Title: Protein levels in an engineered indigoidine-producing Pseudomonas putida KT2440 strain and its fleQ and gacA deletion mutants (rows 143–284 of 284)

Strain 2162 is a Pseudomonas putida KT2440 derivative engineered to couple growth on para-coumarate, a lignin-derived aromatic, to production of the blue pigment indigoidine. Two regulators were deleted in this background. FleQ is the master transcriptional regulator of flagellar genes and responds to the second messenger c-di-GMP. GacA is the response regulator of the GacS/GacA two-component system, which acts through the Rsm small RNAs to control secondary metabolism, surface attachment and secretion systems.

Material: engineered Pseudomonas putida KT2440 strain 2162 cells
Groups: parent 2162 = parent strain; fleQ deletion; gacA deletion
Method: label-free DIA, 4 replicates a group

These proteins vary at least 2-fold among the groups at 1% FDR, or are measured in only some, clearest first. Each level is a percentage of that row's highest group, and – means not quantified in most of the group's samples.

Symbol	Description	parent 2162	fleQ deletion	gacA deletion
PP_0215	Response regulator	94	100	21
PP_4575	Urea amidolyase-related protein	93	100	26
PP_5120	Aldehyde dehydrogenase	29	100	77
icd	Isocitrate dehydrogenase	48	98	100
mcpP	Methyl-accepting chemotaxis protein McpP	25	–	100
PP_1786	Glycosyl transferase, putative	100	43	–
PP_3087	Excinuclease ABC, A subunit, putative	26	100	16
PP_1661	Dehydrogenase subunit, putative	28	100	–
PP_0869	Glycine betaine/carnitine/choline ABC transporter, permease protein, putative	100	18	–
pdxH	Pyridoxine/pyridoxamine 5'-phosphate oxidase	51	100	22
PP_2536	Glutathione S-transferase family protein	100	83	29
PP_2323	Conserved domain protein	–	25	100
PP_2432	Oxygen-insensitive NAD(P)H nitroreductase	42	21	100
PP_2380	Transporter	25	27	100
PP_4030	Enoyl-CoA hydratase/isomerase family protein	38	77	100
PP_1635	DNA-binding response regulator	43	41	100
glgE	Alpha-1,4-glucan:maltose-1-phosphate maltosyltransferase	43	100	46
hutC	Histidine utilization repressor	100	26	45
ahpF	Alkyl hydroperoxide reductase subunit F	62	46	100
cysK	Cysteine synthase	47	57	100
ohr	Organic hydroperoxide resistance protein	49	100	91
PP_1743	Sodium:solute symporter family protein	40	23	100
PP_2308	Acyl-CoA thioesterase II, putative	25	100	43
PP_0354	CBS domain protein	56	26	100
PP_3249	Oxidoreductase, putative	27	100	76
PP_0165	GGDEF domain protein	100	85	27
PP_1122	OmpA family protein	59	100	26
glcB	Malate synthase G	100	69	48
pgi2/pgi1	Glucose-6-phosphate isomerase 2	100	99	50
PP_3611	Uncharacterized protein	65	100	38
algC	Phosphomannomutase/phosphoglucomutase	100	79	35
PP_3671	Oxidoreductase, aldo/keto reductase family	80	100	43
PP_2569	Metabolite MFS transporter, MHS family	–	100	36
PP_4486	Basic amino acid ABC transporter, periplasmic basic amino acid-binding protein	45	56	100
PP_3623	Cytochrome c family protein	26	100	67
PP_3140	Glycosyl transferase, group 2 family protein	53	100	26
mscL	Large-conductance mechanosensitive channel	90	100	37
cyoB	Cytochrome o ubiquinol oxidase, subunit I	63	49	100
PP_2105	DUF883 domain-containing protein	60	100	39
PP_3288	Universal stress protein family	33	49	100
PP_0245	S1 RNA binding domain protein	100	85	42
PP_4817	MaoC domain protein	37	100	90
csrA	Translational regulator CsrA	95	100	23
PP_1487	Tellurite resistance TerB family protein	40	51	100
PP_0296	Glycine betaine/L-proline ABC transporter, periplasmic binding protein	42	67	100
PP_0367	Pyrroloquinoline quinone biosynthesis protein PqqE	100	–	34
PP_3814	Polyamine ABC transporter, periplasmic polyamine-binding protein	22	87	100
ggt-2	Gamma-glutamyltransferase	34	100	69
anr	Transcriptional regulator Anr	100	67	36
PP_1486	Polyamine ABC transporter, periplasmic polyamine-binding protein	34	100	94
adk	Adenylate kinase	48	53	100
bfr	Ferroxidase	67	100	47
PP_2216	Acyl-CoA dehydrogenase family protein	29	68	100
metR-1	Transcriptional activator MetR	100	94	31
flhF	Flagellar biosynthetic protein FlhF	33	–	100
mupP	N-acetylmuramic acid 6-phosphate phosphatase	45	38	100
ppnP	Pyrimidine/purine nucleoside phosphorylase	46	55	100
eutC	Ethanolamine ammonia-lyase small subunit	47	78	100
PP_0576	Lipoprotein, putative	39	100	42
PP_3135	Glycosyl transferase, putative	33	100	42
PP_2601	Transcriptional regulator, IclR family	85	100	28
PP_5154	Oxidoreductase, FAD-binding, putative	37	76	100
nadE	NH(3)-dependent NAD(+) synthetase	47	58	100
PP_0884	Dipeptide ABC transporter, periplasmic peptide-binding protein	57	100	47
PP_2189	DUF883 domain-containing protein	57	100	47
PP_2442	UPF0502 protein PP_2442	46	56	100
PP_3019	Carbon-nitrogen hydrolase family protein	40	100	–
gcvP2	Glycine dehydrogenase (decarboxylating) 2	43	100	48
PP_0766	DUF1329 domain-containing protein	53	100	49
PP_0086	Dodecin flavoprotein	86	100	29
edd	6-phosphogluconate dehydratase	73	42	100
PP_5309	Transcriptional regulator, LysR family	100	87	48
PP_5184	Glutamine synthetase, putative	49	51	100
PP_5196	Iron ABC transporter, periplasmic iron-binding protein, putative	48	46	100
glmU	Bifunctional protein GlmU	100	99	46
lon-1	Lon protease	100	62	45
PP_2526	Integral membrane protein	50	100	35
cioA	Ubiquinol oxidase subunit I, cyanide insensitive	32	49	100
PP_2018	BNR domain protein	38	100	63
acnA	Aconitate hydratase	62	100	49
estB	Carboxylesterase	38	54	100
PP_3145	DUF3313 domain-containing protein	55	100	41
PP_2152	Glycerophosphoryl diester phosphodiesterase, putative	93	100	43
prfC	Peptide chain release factor 3	100	58	35
PP_5252	Amidohydrolase 3 domain-containing protein	36	100	67
PP_2928	Saccharopine dehydrogenase	100	72	50
PP_1389	Oxaloacetate decarboxylase	67	46	100
mqo3/mqo2	Probable malate:quinone oxidoreductase 3	69	100	43
PP_5182	Aminotransferase, class III	41	71	100
dppA	Dipeptide ABC transporter, periplasmic dipeptide-binding protein	65	100	39
ispG	4-hydroxy-3-methylbut-2-en-1-yl diphosphate synthase (flavodoxin)	54	46	100
gltD	Glutamate synthase, small subunit	100	75	48
acsA2	Acetyl-coenzyme A synthetase 2	46	100	75
selB	Selenocysteine-specific translation elongation factor	79	100	43
hemN	Coproporphyrinogen-III oxidase	35	57	100
PP_4802	UPF0250 protein PP_4802	50	68	100
PP_3431	ThiJ/PfpI family protein	46	100	45
PP_1392	NAD-binding protein, putative	100	48	36
fabZ	3-hydroxyacyl-[acyl-carrier-protein] dehydratase FabZ	100	73	43
PP_1363	Tetratricopeptide repeat protein	100	39	79
PP_2422	Alkyl hydroperoxide reductase AhpD	42	100	86
PP_1686	Glutathione peroxidase	45	90	100
PP_2793	Acyl-CoA dehydrogenase family protein	100	77	39
PP_0803	Protein secretion ABC efflux system, membrane fusion protein	49	100	–
prc	Tail-specific protease prc	49	100	91
ibpA	Heat-shock protein IbpA	100	–	40
PP_0139	Lipoprotein, putative	86	100	48
braF	Branched-chain amino acid ABC transporter, ATP-binding protein	51	46	100
PP_3237	Universal stress protein family	–	48	100
PP_2318	Lipase, GDSL family	43	66	100
PP_2436	Transcriptional regulator, LysR family	48	46	100
PP_1302	GTP cyclohydrolase 1 type 2 homolog	40	43	100
PP_4364	Anti-sigma F factor antagonist, putative	55	100	–
lnt	Apolipoprotein N-acyltransferase	100	58	40
PP_1616	D-isomer specific 2-hydroxyacid dehydrogenase family protein	50	75	100
PP_3128	Exopolysaccharide biosynthesis/transport protein, putative	60	100	42
PP_1131	Outer membrane lipoprotein, putative	100	76	45
PP_1358	Heme iron utilization protein	45	69	100
rsmA	Ribosomal RNA small subunit methyltransferase A	100	47	53
PP_0299	Uncharacterized protein	49	67	100
PP_4305	Periplasmic thiosulfate-binding protein	100	84	48
pcaC	4-carboxymuconolactone decarboxylase	49	70	100
cysA	Sulfate/thiosulfate import ATP-binding protein CysA	100	49	45
fliC	Flagellin	100	–	55
PP_3248	Dyp-type peroxidase family protein	93	46	100
PP_4905	Motility protein, MotA family	100	–	47
eutB	Ethanolamine ammonia-lyase, heavy subunit	49	73	100
hsdM	Type I restriction-modification system, M subunit	100	46	47
metF	Methylenetetrahydrofolate reductase	91	100	48
speA	Biosynthetic arginine decarboxylase	100	81	48
PP_2853	Transporter	47	100	–
htpX	Protease HtpX	100	78	48
PP_4147	Peptide ABC transporter, periplamic peptide-binding protein	47	60	100
flgM	Negative regulator of flagellin synthesis FlgM	100	–	38
PP_1659	Cytochrome C	48	100	–
cheA	Histidine kinase	100	–	71
proC-1	Pyrroline-5-carboxylate reductase	100	71	–
PP_1246	Conserved domain protein	100	73	–
PP_0584	Methyl-accepting chemotaxis transducer	73	–	100
fleQ	Transcriptional regulator FleQ	98	–	100
PP_4864	Branched-chain amino acid ABC transporter, ATP-binding protein	–	–	100
PP_0173	Transcriptional factor-related protein	100	–	–